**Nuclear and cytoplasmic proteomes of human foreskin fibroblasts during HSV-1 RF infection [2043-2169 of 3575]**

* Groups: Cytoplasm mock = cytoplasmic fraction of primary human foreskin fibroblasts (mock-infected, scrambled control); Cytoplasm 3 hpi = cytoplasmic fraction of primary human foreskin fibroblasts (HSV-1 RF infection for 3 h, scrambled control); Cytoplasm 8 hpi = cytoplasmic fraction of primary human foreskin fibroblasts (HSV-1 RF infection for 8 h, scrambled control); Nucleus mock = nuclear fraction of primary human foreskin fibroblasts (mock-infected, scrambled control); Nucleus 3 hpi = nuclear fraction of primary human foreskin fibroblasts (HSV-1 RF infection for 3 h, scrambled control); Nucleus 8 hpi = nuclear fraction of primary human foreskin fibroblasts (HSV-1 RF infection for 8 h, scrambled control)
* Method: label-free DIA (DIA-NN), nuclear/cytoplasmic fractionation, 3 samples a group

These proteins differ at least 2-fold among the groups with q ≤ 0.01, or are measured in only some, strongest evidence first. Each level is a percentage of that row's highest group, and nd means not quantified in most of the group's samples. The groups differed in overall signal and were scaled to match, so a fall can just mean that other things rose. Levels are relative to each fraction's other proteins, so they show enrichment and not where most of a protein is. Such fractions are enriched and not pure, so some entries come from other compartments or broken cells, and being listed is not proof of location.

* TM9SF3; Cytoplasm mock = 45, Cytoplasm 3 hpi = 34, Cytoplasm 8 hpi = 46, Nucleus mock = 100, Nucleus 3 hpi = 88, Nucleus 8 hpi = 84
* DSE; Cytoplasm mock = 21, Cytoplasm 3 hpi = 30, Cytoplasm 8 hpi = nd, Nucleus mock = 97, Nucleus 3 hpi = 100, Nucleus 8 hpi = 90
* CDKN1A; Cytoplasm mock = 100, Cytoplasm 3 hpi = 51, Cytoplasm 8 hpi = 14, Nucleus mock = nd, Nucleus 3 hpi = nd, Nucleus 8 hpi = nd
* REPS1; Cytoplasm mock = 41, Cytoplasm 3 hpi = 43, Cytoplasm 8 hpi = 39, Nucleus mock = 90, Nucleus 3 hpi = 98, Nucleus 8 hpi = 100
* POP7; Cytoplasm mock = 24, Cytoplasm 3 hpi = 22, Cytoplasm 8 hpi = 29, Nucleus mock = 77, Nucleus 3 hpi = 100, Nucleus 8 hpi = 62
* NHERF1; Cytoplasm mock = 90, Cytoplasm 3 hpi = 100, Cytoplasm 8 hpi = 99, Nucleus mock = 13, Nucleus 3 hpi = nd, Nucleus 8 hpi = nd
* WASL; Cytoplasm mock = 93, Cytoplasm 3 hpi = 96, Cytoplasm 8 hpi = 100, Nucleus mock = 15, Nucleus 3 hpi = nd, Nucleus 8 hpi = 46
* ADK; Cytoplasm mock = 93, Cytoplasm 3 hpi = 93, Cytoplasm 8 hpi = 100, Nucleus mock = 20, Nucleus 3 hpi = 21, Nucleus 8 hpi = 17
* KIF22; Cytoplasm mock = 17, Cytoplasm 3 hpi = 7, Cytoplasm 8 hpi = 30, Nucleus mock = 68, Nucleus 3 hpi = 82, Nucleus 8 hpi = 100
* RRM1; Cytoplasm mock = 95, Cytoplasm 3 hpi = 100, Cytoplasm 8 hpi = 99, Nucleus mock = 9, Nucleus 3 hpi = 42, Nucleus 8 hpi = nd
* DOCK10; Cytoplasm mock = 100, Cytoplasm 3 hpi = 91, Cytoplasm 8 hpi = 94, Nucleus mock = 18, Nucleus 3 hpi = nd, Nucleus 8 hpi = nd
* YME1L1; Cytoplasm mock = 45, Cytoplasm 3 hpi = 48, Cytoplasm 8 hpi = 42, Nucleus mock = 95, Nucleus 3 hpi = 100, Nucleus 8 hpi = 96
* PSMD11; Cytoplasm mock = 40, Cytoplasm 3 hpi = 42, Cytoplasm 8 hpi = 49, Nucleus mock = 96, Nucleus 3 hpi = 100, Nucleus 8 hpi = 41
* PRKG1; Cytoplasm mock = 97, Cytoplasm 3 hpi = 100, Cytoplasm 8 hpi = 99, Nucleus mock = 8, Nucleus 3 hpi = 52, Nucleus 8 hpi = nd
* CTPS1; Cytoplasm mock = 91, Cytoplasm 3 hpi = 88, Cytoplasm 8 hpi = 100, Nucleus mock = 23, Nucleus 3 hpi = 25, Nucleus 8 hpi = 25
* SNAP29; Cytoplasm mock = 100, Cytoplasm 3 hpi = 89, Cytoplasm 8 hpi = 96, Nucleus mock = 20, Nucleus 3 hpi = 24, Nucleus 8 hpi = 31
* MYOF; Cytoplasm mock = 43, Cytoplasm 3 hpi = 44, Cytoplasm 8 hpi = 46, Nucleus mock = 98, Nucleus 3 hpi = 100, Nucleus 8 hpi = 82
* NAT14; Cytoplasm mock = 38, Cytoplasm 3 hpi = 34, Cytoplasm 8 hpi = 49, Nucleus mock = 100, Nucleus 3 hpi = 97, Nucleus 8 hpi = 90
* LYPLA2; Cytoplasm mock = 100, Cytoplasm 3 hpi = 85, Cytoplasm 8 hpi = 96, Nucleus mock = 26, Nucleus 3 hpi = 22, Nucleus 8 hpi = 26
* ISG15; Cytoplasm mock = 69, Cytoplasm 3 hpi = 74, Cytoplasm 8 hpi = 100, Nucleus mock = 28, Nucleus 3 hpi = 35, Nucleus 8 hpi = 35
* PSMC1; Cytoplasm mock = 39, Cytoplasm 3 hpi = 42, Cytoplasm 8 hpi = 42, Nucleus mock = 100, Nucleus 3 hpi = 100, Nucleus 8 hpi = 45
* FABP5; Cytoplasm mock = 75, Cytoplasm 3 hpi = 100, Cytoplasm 8 hpi = 59, Nucleus mock = nd, Nucleus 3 hpi = nd, Nucleus 8 hpi = 18
* LRRC15; Cytoplasm mock = 100, Cytoplasm 3 hpi = 76, Cytoplasm 8 hpi = 89, Nucleus mock = 29, Nucleus 3 hpi = 31, Nucleus 8 hpi = 34
* DNM2; Cytoplasm mock = 94, Cytoplasm 3 hpi = 100, Cytoplasm 8 hpi = 96, Nucleus mock = 50, Nucleus 3 hpi = 43, Nucleus 8 hpi = 34
* RPS19; Cytoplasm mock = 100, Cytoplasm 3 hpi = 99, Cytoplasm 8 hpi = 100, Nucleus mock = 54, Nucleus 3 hpi = 39, Nucleus 8 hpi = 55
* BAG5; Cytoplasm mock = 90, Cytoplasm 3 hpi = 100, Cytoplasm 8 hpi = 85, Nucleus mock = nd, Nucleus 3 hpi = 28, Nucleus 8 hpi = 75
* U2AF2; Cytoplasm mock = 37, Cytoplasm 3 hpi = 39, Cytoplasm 8 hpi = 47, Nucleus mock = 100, Nucleus 3 hpi = 84, Nucleus 8 hpi = 62
* UGGT1; Cytoplasm mock = 94, Cytoplasm 3 hpi = 95, Cytoplasm 8 hpi = 100, Nucleus mock = 38, Nucleus 3 hpi = 39, Nucleus 8 hpi = 45
* PEX3; Cytoplasm mock = 34, Cytoplasm 3 hpi = 44, Cytoplasm 8 hpi = 43, Nucleus mock = 96, Nucleus 3 hpi = 100, Nucleus 8 hpi = 100
* FCHSD1; Cytoplasm mock = 44, Cytoplasm 3 hpi = 39, Cytoplasm 8 hpi = 44, Nucleus mock = 16, Nucleus 3 hpi = nd, Nucleus 8 hpi = 100
* UBE2J1; Cytoplasm mock = 94, Cytoplasm 3 hpi = 100, Cytoplasm 8 hpi = 89, Nucleus mock = 20, Nucleus 3 hpi = 18, Nucleus 8 hpi = nd
* CIC; Cytoplasm mock = 26, Cytoplasm 3 hpi = 18, Cytoplasm 8 hpi = 34, Nucleus mock = 89, Nucleus 3 hpi = 100, Nucleus 8 hpi = 77
* SLC4A1AP; Cytoplasm mock = 34, Cytoplasm 3 hpi = 34, Cytoplasm 8 hpi = 40, Nucleus mock = 100, Nucleus 3 hpi = 96, Nucleus 8 hpi = nd
* GAPVD1; Cytoplasm mock = 91, Cytoplasm 3 hpi = 92, Cytoplasm 8 hpi = 100, Nucleus mock = nd, Nucleus 3 hpi = 28, Nucleus 8 hpi = 42
* PUF60; Cytoplasm mock = 93, Cytoplasm 3 hpi = 100, Cytoplasm 8 hpi = 91, Nucleus mock = 40, Nucleus 3 hpi = 35, Nucleus 8 hpi = 44
* ATP11A/ATP11C/ATP11B; Cytoplasm mock = 26, Cytoplasm 3 hpi = 29, Cytoplasm 8 hpi = 21, Nucleus mock = 100, Nucleus 3 hpi = 96, Nucleus 8 hpi = 95
* CLIP2; Cytoplasm mock = 94, Cytoplasm 3 hpi = 99, Cytoplasm 8 hpi = 100, Nucleus mock = 17, Nucleus 3 hpi = nd, Nucleus 8 hpi = 35
* BSG; Cytoplasm mock = 39, Cytoplasm 3 hpi = 44, Cytoplasm 8 hpi = 41, Nucleus mock = 79, Nucleus 3 hpi = 84, Nucleus 8 hpi = 100
* PLCD1; Cytoplasm mock = 94, Cytoplasm 3 hpi = 98, Cytoplasm 8 hpi = 100, Nucleus mock = 26, Nucleus 3 hpi = nd, Nucleus 8 hpi = nd
* RBM5; Cytoplasm mock = 21, Cytoplasm 3 hpi = 29, Cytoplasm 8 hpi = 26, Nucleus mock = 100, Nucleus 3 hpi = 81, Nucleus 8 hpi = 56
* DEK; Cytoplasm mock = 91, Cytoplasm 3 hpi = 94, Cytoplasm 8 hpi = 100, Nucleus mock = 33, Nucleus 3 hpi = 30, Nucleus 8 hpi = 63
* DENND1A; Cytoplasm mock = 30, Cytoplasm 3 hpi = 38, Cytoplasm 8 hpi = 33, Nucleus mock = 78, Nucleus 3 hpi = 90, Nucleus 8 hpi = 100
* DARS2; Cytoplasm mock = 90, Cytoplasm 3 hpi = 93, Cytoplasm 8 hpi = 100, Nucleus mock = 25, Nucleus 3 hpi = 26, Nucleus 8 hpi = 22
* HARS1; Cytoplasm mock = 95, Cytoplasm 3 hpi = 100, Cytoplasm 8 hpi = 96, Nucleus mock = nd, Nucleus 3 hpi = 24, Nucleus 8 hpi = nd
* SLC35C1; Cytoplasm mock = 35, Cytoplasm 3 hpi = 24, Cytoplasm 8 hpi = 31, Nucleus mock = 100, Nucleus 3 hpi = 80, Nucleus 8 hpi = 45
* GOLM1; Cytoplasm mock = 30, Cytoplasm 3 hpi = 28, Cytoplasm 8 hpi = 24, Nucleus mock = 100, Nucleus 3 hpi = 79, Nucleus 8 hpi = 35
* HEG1; Cytoplasm mock = 21, Cytoplasm 3 hpi = 16, Cytoplasm 8 hpi = 26, Nucleus mock = 100, Nucleus 3 hpi = 87, Nucleus 8 hpi = 76
* VAMP2/VAMP3; Cytoplasm mock = 80, Cytoplasm 3 hpi = 100, Cytoplasm 8 hpi = 94, Nucleus mock = 35, Nucleus 3 hpi = 30, Nucleus 8 hpi = 42
* PIGU; Cytoplasm mock = 92, Cytoplasm 3 hpi = 99, Cytoplasm 8 hpi = 100, Nucleus mock = 19, Nucleus 3 hpi = 21, Nucleus 8 hpi = 36
* ACADM; Cytoplasm mock = 85, Cytoplasm 3 hpi = 100, Cytoplasm 8 hpi = 80, Nucleus mock = 18, Nucleus 3 hpi = nd, Nucleus 8 hpi = 43
* ARIH1; Cytoplasm mock = 89, Cytoplasm 3 hpi = 100, Cytoplasm 8 hpi = 91, Nucleus mock = 30, Nucleus 3 hpi = nd, Nucleus 8 hpi = nd
* PALS1; Cytoplasm mock = 24, Cytoplasm 3 hpi = 15, Cytoplasm 8 hpi = 20, Nucleus mock = 100, Nucleus 3 hpi = 71, Nucleus 8 hpi = 65
* GALNT1; Cytoplasm mock = 33, Cytoplasm 3 hpi = 33, Cytoplasm 8 hpi = 34, Nucleus mock = 100, Nucleus 3 hpi = 91, Nucleus 8 hpi = 90
* STX7; Cytoplasm mock = 83, Cytoplasm 3 hpi = 100, Cytoplasm 8 hpi = 93, Nucleus mock = 32, Nucleus 3 hpi = 32, Nucleus 8 hpi = 28
* XRCC1; Cytoplasm mock = 18, Cytoplasm 3 hpi = 20, Cytoplasm 8 hpi = 21, Nucleus mock = 91, Nucleus 3 hpi = 100, Nucleus 8 hpi = 80
* FKBP15; Cytoplasm mock = 98, Cytoplasm 3 hpi = 90, Cytoplasm 8 hpi = 100, Nucleus mock = 19, Nucleus 3 hpi = 30, Nucleus 8 hpi = 19
* AAK1; Cytoplasm mock = 94, Cytoplasm 3 hpi = 97, Cytoplasm 8 hpi = 100, Nucleus mock = 33, Nucleus 3 hpi = 39, Nucleus 8 hpi = 63
* PAPSS2; Cytoplasm mock = 95, Cytoplasm 3 hpi = 98, Cytoplasm 8 hpi = 100, Nucleus mock = 15, Nucleus 3 hpi = nd, Nucleus 8 hpi = nd
* CCAR1; Cytoplasm mock = 29, Cytoplasm 3 hpi = 31, Cytoplasm 8 hpi = 39, Nucleus mock = 100, Nucleus 3 hpi = 99, Nucleus 8 hpi = 33
* SFXN1; Cytoplasm mock = 98, Cytoplasm 3 hpi = 90, Cytoplasm 8 hpi = 100, Nucleus mock = 38, Nucleus 3 hpi = 29, Nucleus 8 hpi = 47
* PLSCR3; Cytoplasm mock = 100, Cytoplasm 3 hpi = 90, Cytoplasm 8 hpi = 93, Nucleus mock = 41, Nucleus 3 hpi = 32, Nucleus 8 hpi = 47
* DNAJB1; Cytoplasm mock = 90, Cytoplasm 3 hpi = 95, Cytoplasm 8 hpi = 100, Nucleus mock = 37, Nucleus 3 hpi = 42, Nucleus 8 hpi = 75
* IFIT3; Cytoplasm mock = 25, Cytoplasm 3 hpi = 20, Cytoplasm 8 hpi = 30, Nucleus mock = nd, Nucleus 3 hpi = 100, Nucleus 8 hpi = 67
* BUB3; Cytoplasm mock = 98, Cytoplasm 3 hpi = 100, Cytoplasm 8 hpi = 100, Nucleus mock = 43, Nucleus 3 hpi = 44, Nucleus 8 hpi = 37
* USP7; Cytoplasm mock = 42, Cytoplasm 3 hpi = 41, Cytoplasm 8 hpi = 44, Nucleus mock = 83, Nucleus 3 hpi = 86, Nucleus 8 hpi = 100
* EIF3I; Cytoplasm mock = 100, Cytoplasm 3 hpi = 98, Cytoplasm 8 hpi = 91, Nucleus mock = 55, Nucleus 3 hpi = 35, Nucleus 8 hpi = 76
* PSMD2; Cytoplasm mock = 42, Cytoplasm 3 hpi = 40, Cytoplasm 8 hpi = 44, Nucleus mock = 90, Nucleus 3 hpi = 100, Nucleus 8 hpi = 46
* PITPNB; Cytoplasm mock = 69, Cytoplasm 3 hpi = 63, Cytoplasm 8 hpi = 63, Nucleus mock = nd, Nucleus 3 hpi = 26, Nucleus 8 hpi = 100
* HMGA2; Cytoplasm mock = 91, Cytoplasm 3 hpi = 94, Cytoplasm 8 hpi = 100, Nucleus mock = 26, Nucleus 3 hpi = 28, Nucleus 8 hpi = 43
* OGT; Cytoplasm mock = 43, Cytoplasm 3 hpi = 38, Cytoplasm 8 hpi = 41, Nucleus mock = 91, Nucleus 3 hpi = 100, Nucleus 8 hpi = 55
* CNOT3; Cytoplasm mock = 58, Cytoplasm 3 hpi = 72, Cytoplasm 8 hpi = 69, Nucleus mock = 30, Nucleus 3 hpi = nd, Nucleus 8 hpi = 100
* DNAJC8; Cytoplasm mock = 87, Cytoplasm 3 hpi = 100, Cytoplasm 8 hpi = 89, Nucleus mock = 25, Nucleus 3 hpi = 39, Nucleus 8 hpi = 27
* PYGL; Cytoplasm mock = 100, Cytoplasm 3 hpi = 100, Cytoplasm 8 hpi = 98, Nucleus mock = 28, Nucleus 3 hpi = 27, Nucleus 8 hpi = 27
* STT3A; Cytoplasm mock = 92, Cytoplasm 3 hpi = 87, Cytoplasm 8 hpi = 100, Nucleus mock = 37, Nucleus 3 hpi = 34, Nucleus 8 hpi = 38
* SLC16A1; Cytoplasm mock = 26, Cytoplasm 3 hpi = 38, Cytoplasm 8 hpi = 35, Nucleus mock = 87, Nucleus 3 hpi = 72, Nucleus 8 hpi = 100
* ZNF638; Cytoplasm mock = 15, Cytoplasm 3 hpi = 12, Cytoplasm 8 hpi = 17, Nucleus mock = 88, Nucleus 3 hpi = 100, Nucleus 8 hpi = 91
* VPS33A; Cytoplasm mock = 97, Cytoplasm 3 hpi = 91, Cytoplasm 8 hpi = 100, Nucleus mock = 46, Nucleus 3 hpi = 27, Nucleus 8 hpi = 43
* PPP2R1A; Cytoplasm mock = 96, Cytoplasm 3 hpi = 100, Cytoplasm 8 hpi = 96, Nucleus mock = 51, Nucleus 3 hpi = 48, Nucleus 8 hpi = 36
* PRKAG1; Cytoplasm mock = 98, Cytoplasm 3 hpi = 97, Cytoplasm 8 hpi = 100, Nucleus mock = 13, Nucleus 3 hpi = 27, Nucleus 8 hpi = 19
* MBNL2/MBNL1; Cytoplasm mock = 42, Cytoplasm 3 hpi = 39, Cytoplasm 8 hpi = 34, Nucleus mock = 65, Nucleus 3 hpi = 95, Nucleus 8 hpi = 100
* JAK1; Cytoplasm mock = 100, Cytoplasm 3 hpi = 70, Cytoplasm 8 hpi = 34, Nucleus mock = 61, Nucleus 3 hpi = nd, Nucleus 8 hpi = 29
* ZC3H15; Cytoplasm mock = 95, Cytoplasm 3 hpi = 100, Cytoplasm 8 hpi = 88, Nucleus mock = 16, Nucleus 3 hpi = 9, Nucleus 8 hpi = nd
* MAB21L1/MAB21L2; Cytoplasm mock = 46, Cytoplasm 3 hpi = 37, Cytoplasm 8 hpi = 31, Nucleus mock = 57, Nucleus 3 hpi = 52, Nucleus 8 hpi = 100
* DNAJC17; Cytoplasm mock = 96, Cytoplasm 3 hpi = 96, Cytoplasm 8 hpi = 100, Nucleus mock = nd, Nucleus 3 hpi = 26, Nucleus 8 hpi = nd
* NPAT; Cytoplasm mock = 22, Cytoplasm 3 hpi = nd, Cytoplasm 8 hpi = 27, Nucleus mock = 71, Nucleus 3 hpi = 83, Nucleus 8 hpi = 100
* GSE1; Cytoplasm mock = nd, Cytoplasm 3 hpi = nd, Cytoplasm 8 hpi = nd, Nucleus mock = 96, Nucleus 3 hpi = 100, Nucleus 8 hpi = 35
* DNAJB6; Cytoplasm mock = 42, Cytoplasm 3 hpi = 28, Cytoplasm 8 hpi = 27, Nucleus mock = 66, Nucleus 3 hpi = 67, Nucleus 8 hpi = 100
* PDE12; Cytoplasm mock = 91, Cytoplasm 3 hpi = 91, Cytoplasm 8 hpi = 100, Nucleus mock = 33, Nucleus 3 hpi = 23, Nucleus 8 hpi = 32
* MRPL17; Cytoplasm mock = 84, Cytoplasm 3 hpi = 92, Cytoplasm 8 hpi = 100, Nucleus mock = 22, Nucleus 3 hpi = 31, Nucleus 8 hpi = nd
* SELENBP1; Cytoplasm mock = 94, Cytoplasm 3 hpi = 98, Cytoplasm 8 hpi = 100, Nucleus mock = 12, Nucleus 3 hpi = nd, Nucleus 8 hpi = nd
* IKBIP; Cytoplasm mock = 100, Cytoplasm 3 hpi = 100, Cytoplasm 8 hpi = 90, Nucleus mock = 62, Nucleus 3 hpi = 32, Nucleus 8 hpi = 47
* CHID1; Cytoplasm mock = 100, Cytoplasm 3 hpi = 93, Cytoplasm 8 hpi = 94, Nucleus mock = nd, Nucleus 3 hpi = nd, Nucleus 8 hpi = 28
* ATP6V1F; Cytoplasm mock = 24, Cytoplasm 3 hpi = 30, Cytoplasm 8 hpi = 22, Nucleus mock = 100, Nucleus 3 hpi = 66, Nucleus 8 hpi = 97
* SPG21; Cytoplasm mock = 86, Cytoplasm 3 hpi = 100, Cytoplasm 8 hpi = 76, Nucleus mock = 22, Nucleus 3 hpi = nd, Nucleus 8 hpi = 26
* TPRG1L; Cytoplasm mock = 95, Cytoplasm 3 hpi = 100, Cytoplasm 8 hpi = 88, Nucleus mock = 29, Nucleus 3 hpi = 31, Nucleus 8 hpi = 30
* GUSB; Cytoplasm mock = 94, Cytoplasm 3 hpi = 86, Cytoplasm 8 hpi = 100, Nucleus mock = 22, Nucleus 3 hpi = 32, Nucleus 8 hpi = nd
* PSMD7; Cytoplasm mock = 39, Cytoplasm 3 hpi = 35, Cytoplasm 8 hpi = 44, Nucleus mock = 75, Nucleus 3 hpi = 100, Nucleus 8 hpi = 38
* PLCB1; Cytoplasm mock = 25, Cytoplasm 3 hpi = 22, Cytoplasm 8 hpi = 26, Nucleus mock = nd, Nucleus 3 hpi = 100, Nucleus 8 hpi = nd
* DOCK7; Cytoplasm mock = 44, Cytoplasm 3 hpi = 45, Cytoplasm 8 hpi = 46, Nucleus mock = 86, Nucleus 3 hpi = 86, Nucleus 8 hpi = 100
* GIGYF2; Cytoplasm mock = 95, Cytoplasm 3 hpi = 94, Cytoplasm 8 hpi = 100, Nucleus mock = 33, Nucleus 3 hpi = 34, Nucleus 8 hpi = 36
* CXXC1; Cytoplasm mock = 35, Cytoplasm 3 hpi = nd, Cytoplasm 8 hpi = nd, Nucleus mock = 100, Nucleus 3 hpi = 90, Nucleus 8 hpi = 19
* RHOA; Cytoplasm mock = 100, Cytoplasm 3 hpi = 54, Cytoplasm 8 hpi = 68, Nucleus mock = 19, Nucleus 3 hpi = 25, Nucleus 8 hpi = 17
* NAA50; Cytoplasm mock = 100, Cytoplasm 3 hpi = 88, Cytoplasm 8 hpi = 93, Nucleus mock = 26, Nucleus 3 hpi = nd, Nucleus 8 hpi = nd
* ECI2; Cytoplasm mock = 96, Cytoplasm 3 hpi = 100, Cytoplasm 8 hpi = 90, Nucleus mock = 27, Nucleus 3 hpi = nd, Nucleus 8 hpi = nd
* PSMD8; Cytoplasm mock = 41, Cytoplasm 3 hpi = 40, Cytoplasm 8 hpi = 51, Nucleus mock = 95, Nucleus 3 hpi = 100, Nucleus 8 hpi = 45
* FARP2; Cytoplasm mock = 13, Cytoplasm 3 hpi = nd, Cytoplasm 8 hpi = 62, Nucleus mock = 100, Nucleus 3 hpi = 93, Nucleus 8 hpi = 91
* CDC42; Cytoplasm mock = 100, Cytoplasm 3 hpi = 96, Cytoplasm 8 hpi = 96, Nucleus mock = 31, Nucleus 3 hpi = 30, Nucleus 8 hpi = 34
* ACSL3; Cytoplasm mock = 100, Cytoplasm 3 hpi = 85, Cytoplasm 8 hpi = 94, Nucleus mock = 28, Nucleus 3 hpi = 27, Nucleus 8 hpi = 30
* ZNF316; Cytoplasm mock = nd, Cytoplasm 3 hpi = nd, Cytoplasm 8 hpi = nd, Nucleus mock = 85, Nucleus 3 hpi = 100, Nucleus 8 hpi = 24
* PTRH2; Cytoplasm mock = 100, Cytoplasm 3 hpi = 94, Cytoplasm 8 hpi = 98, Nucleus mock = 26, Nucleus 3 hpi = nd, Nucleus 8 hpi = 24
* MTHFD2; Cytoplasm mock = 89, Cytoplasm 3 hpi = 100, Cytoplasm 8 hpi = 97, Nucleus mock = 24, Nucleus 3 hpi = 27, Nucleus 8 hpi = nd
* CPT1A; Cytoplasm mock = 100, Cytoplasm 3 hpi = 90, Cytoplasm 8 hpi = 96, Nucleus mock = 39, Nucleus 3 hpi = 40, Nucleus 8 hpi = 39
* PTK7; Cytoplasm mock = 98, Cytoplasm 3 hpi = 100, Cytoplasm 8 hpi = 84, Nucleus mock = 38, Nucleus 3 hpi = 41, Nucleus 8 hpi = 50
* AGFG1; Cytoplasm mock = 89, Cytoplasm 3 hpi = 87, Cytoplasm 8 hpi = 100, Nucleus mock = 29, Nucleus 3 hpi = 27, Nucleus 8 hpi = 33
* TSPYL5; Cytoplasm mock = 19, Cytoplasm 3 hpi = 11, Cytoplasm 8 hpi = 12, Nucleus mock = 31, Nucleus 3 hpi = 100, Nucleus 8 hpi = nd
* LETM1; Cytoplasm mock = 93, Cytoplasm 3 hpi = 100, Cytoplasm 8 hpi = 93, Nucleus mock = 30, Nucleus 3 hpi = 22, Nucleus 8 hpi = 37
* L1CAM; Cytoplasm mock = 20, Cytoplasm 3 hpi = 19, Cytoplasm 8 hpi = nd, Nucleus mock = 11, Nucleus 3 hpi = 100, Nucleus 8 hpi = nd
* TMEM167A; Cytoplasm mock = 100, Cytoplasm 3 hpi = 78, Cytoplasm 8 hpi = 100, Nucleus mock = 23, Nucleus 3 hpi = 16, Nucleus 8 hpi = 13
* IGBP1; Cytoplasm mock = 91, Cytoplasm 3 hpi = 100, Cytoplasm 8 hpi = 91, Nucleus mock = 31, Nucleus 3 hpi = nd, Nucleus 8 hpi = nd
* VPS11; Cytoplasm mock = 95, Cytoplasm 3 hpi = 88, Cytoplasm 8 hpi = 100, Nucleus mock = 41, Nucleus 3 hpi = 49, Nucleus 8 hpi = 37
* PTDSS1; Cytoplasm mock = 50, Cytoplasm 3 hpi = 34, Cytoplasm 8 hpi = 46, Nucleus mock = 91, Nucleus 3 hpi = 91, Nucleus 8 hpi = 100
* RAB6A; Cytoplasm mock = 100, Cytoplasm 3 hpi = 96, Cytoplasm 8 hpi = 95, Nucleus mock = 38, Nucleus 3 hpi = 32, Nucleus 8 hpi = 35
* NSUN5; Cytoplasm mock = 30, Cytoplasm 3 hpi = 23, Cytoplasm 8 hpi = 22, Nucleus mock = 95, Nucleus 3 hpi = 100, Nucleus 8 hpi = 30
* ACAD11; Cytoplasm mock = 96, Cytoplasm 3 hpi = 95, Cytoplasm 8 hpi = 100, Nucleus mock = 51, Nucleus 3 hpi = 37, Nucleus 8 hpi = 63
* UBE2M; Cytoplasm mock = 92, Cytoplasm 3 hpi = 100, Cytoplasm 8 hpi = 100, Nucleus mock = 23, Nucleus 3 hpi = 10, Nucleus 8 hpi = 15
* GTF3C2; Cytoplasm mock = 22, Cytoplasm 3 hpi = 32, Cytoplasm 8 hpi = 43, Nucleus mock = 100, Nucleus 3 hpi = 98, Nucleus 8 hpi = 58
* TPCN1; Cytoplasm mock = 28, Cytoplasm 3 hpi = 24, Cytoplasm 8 hpi = 23, Nucleus mock = 97, Nucleus 3 hpi = 100, Nucleus 8 hpi = 81